Title: Mouse spleen metabolites after iron dextran loading and graded gamma irradiation (negative-ion LC-MS)

Mice received intravenous iron dextran (50 mg iron in total), a model of transfusional iron overload, or saline as a control. Caesium-137 gamma irradiation at 7 to 11 Gy followed, delivered in two fractions three hours apart, and spleens were harvested four days later. These doses destroy the proliferating lymphocytes and haematopoietic precursors that make up much of the spleen.

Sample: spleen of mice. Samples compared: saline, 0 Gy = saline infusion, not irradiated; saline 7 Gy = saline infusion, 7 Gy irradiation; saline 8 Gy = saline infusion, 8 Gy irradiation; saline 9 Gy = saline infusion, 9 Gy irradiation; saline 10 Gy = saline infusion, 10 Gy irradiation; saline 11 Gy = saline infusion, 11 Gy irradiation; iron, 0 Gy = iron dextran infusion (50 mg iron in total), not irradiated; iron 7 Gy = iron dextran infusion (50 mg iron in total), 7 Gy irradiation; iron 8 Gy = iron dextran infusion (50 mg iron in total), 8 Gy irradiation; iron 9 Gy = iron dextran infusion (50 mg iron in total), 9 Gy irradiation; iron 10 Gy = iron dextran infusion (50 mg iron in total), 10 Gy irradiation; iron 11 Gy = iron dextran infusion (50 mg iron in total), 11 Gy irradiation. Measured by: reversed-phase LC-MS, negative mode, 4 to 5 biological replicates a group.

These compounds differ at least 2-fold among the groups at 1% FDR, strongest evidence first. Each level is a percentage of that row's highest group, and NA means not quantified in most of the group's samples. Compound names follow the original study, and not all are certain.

compound,"saline, 0 Gy",saline 7 Gy,saline 8 Gy,saline 9 Gy,saline 10 Gy,saline 11 Gy,"iron, 0 Gy",iron 7 Gy,iron 8 Gy,iron 9 Gy,iron 10 Gy,iron 11 Gy
ATP,100,27,6,3,1,3,14,4,2,<1,1,2
ADP,100,44,24,19,10,15,45,11,8,4,6,7
Quinolinic acid,100,22,17,21,21,18,77,21,16,35,30,18
IMP,61,32,100,24,55,85,77,29,25,12,16,15
Phosphoethanolamine,100,70,65,68,77,75,76,36,42,28,35,37
dGMP,65,100,75,79,63,51,70,51,51,42,30,9
2-Phosphoglyceric acid or 3-Phosphoglyceric acid,66,100,42,29,25,31,48,20,27,6,25,6
Pyrophosphate,91,82,74,79,97,100,73,23,23,33,49,44
"Fructose 1,6-bisphosphate",73,42,40,8,7,26,100,8,10,8,9,12
Thymidine,99,22,22,31,32,37,100,34,28,31,32,30
3-Sulfocatechol,66,55,31,84,100,47,59,46,16,25,41,11
N-Acetylcitrulline,7,47,36,50,50,57,27,44,46,44,100,49
Phosphate,81,83,72,83,100,98,65,37,35,41,51,55
Guanosine,24,36,48,32,48,58,38,71,100,80,78,70
Glucuronic acid,26,41,39,43,55,40,31,52,43,91,81,100
"5,6-Dihydrothymine",39,78,69,93,100,89,41,42,37,73,63,58
Glucose,34,77,87,80,89,100,33,74,81,78,65,73
Uric acid,44,62,51,74,92,79,34,52,40,100,80,71
N-Acetylneuraminic acid,38,81,79,89,100,88,34,44,39,52,58,61
Succinic acid,100,51,45,78,44,34,90,66,49,62,62,13
Phosphoenolpyruvic acid,100,75,21,36,21,31,57,45,43,18,32,28
2-Aminomuconic acid,31,65,61,60,81,73,37,61,69,100,76,86
Adenylosuccinic acid,72,33,69,22,67,100,94,13,11,10,51,18
FA 20:4,48,40,55,71,94,97,57,51,35,81,100,90
Pyruvic acid,60,89,100,71,81,85,46,43,46,48,40,46
Ribose 1-phosphate,21,30,63,25,90,100,29,16,23,31,45,61
Xanthine,67,45,46,33,35,56,96,63,43,33,87,100
Mannitol or Sorbitol,49,59,62,74,78,80,42,49,35,81,100,79
Fructose 6-phosphate,41,88,89,39,50,91,26,39,57,33,59,100
Docosahexaenoic acid,36,47,55,58,74,78,42,49,54,69,99,100
6-Phosphogluconolactone,17,73,75,34,51,74,25,23,46,23,55,100
Maltose or Sucrose,11,49,53,28,16,33,20,44,100,16,62,55
Uracil,51,53,37,58,61,56,49,55,40,89,100,91
ADP-ribose,69,100,99,60,66,75,88,80,76,83,64,11
Docosapentaenoic acid,44,43,56,53,67,70,47,58,60,86,97,100
Dihomo-gamma-linolenic acid,42,33,43,59,52,55,41,40,38,54,87,100
FA 18:3,39,53,37,53,100,40,23,60,16,25,27,25
Glyceraldehyde 3-phosphate or Dihydroxyacetone phosphate,49,58,97,25,96,100,56,31,33,26,55,91
Ribose,45,59,51,66,91,84,52,53,51,81,87,100
Sedoheptulose 1-phosphate,46,73,75,61,100,94,61,25,29,30,56,88
2-Hydroxyglutaric acid,41,67,50,79,76,63,45,64,53,100,82,69
dAMP,82,100,68,93,97,100,80,40,56,49,29,81
N-Glycolylneuraminic acid,40,86,76,86,100,87,43,72,61,87,55,81
Arabitol or Xylitol or Ribitol,100,60,45,78,89,67,84,69,55,92,90,92
FA 18:2,35,58,51,71,100,67,32,78,31,37,60,63
Citric acid,94,100,86,71,82,92,63,46,45,46,42,45
FA 18:1,26,68,64,68,67,74,35,100,42,46,70,82
UMP,45,88,79,74,97,82,55,95,100,97,79,36
UDP-glucuronic acid,74,100,99,55,65,78,72,53,53,40,45,69
GMP,64,64,93,62,90,100,77,49,49,52,63,29
Allantoin,66,58,40,88,80,61,81,50,51,100,49,54
UDP-glucose,56,66,80,51,60,70,53,71,100,51,53,49
3-Hydroxyisobutyric acid,50,64,52,81,100,88,44,44,46,94,71,66
S1P,38,78,84,76,80,88,39,100,54,58,80,71
Erythrose 4-phosphate,81,88,91,48,74,100,94,91,72,68,74,100

ATP and ADP are highest in unirradiated saline-treated spleens; ATP drops to a small fraction of that level at every radiation dose, and ADP to less than half. Thymidine and quinolinic acid fall by about twofold or more after irradiation whether or not the mice were iron-loaded. ATP is also much lower in unirradiated iron-loaded spleens, and since nucleotides are labile during tissue handling and irradiation strips the spleen of lymphocytes, these differences partly reflect cell loss and should be read with that in mind.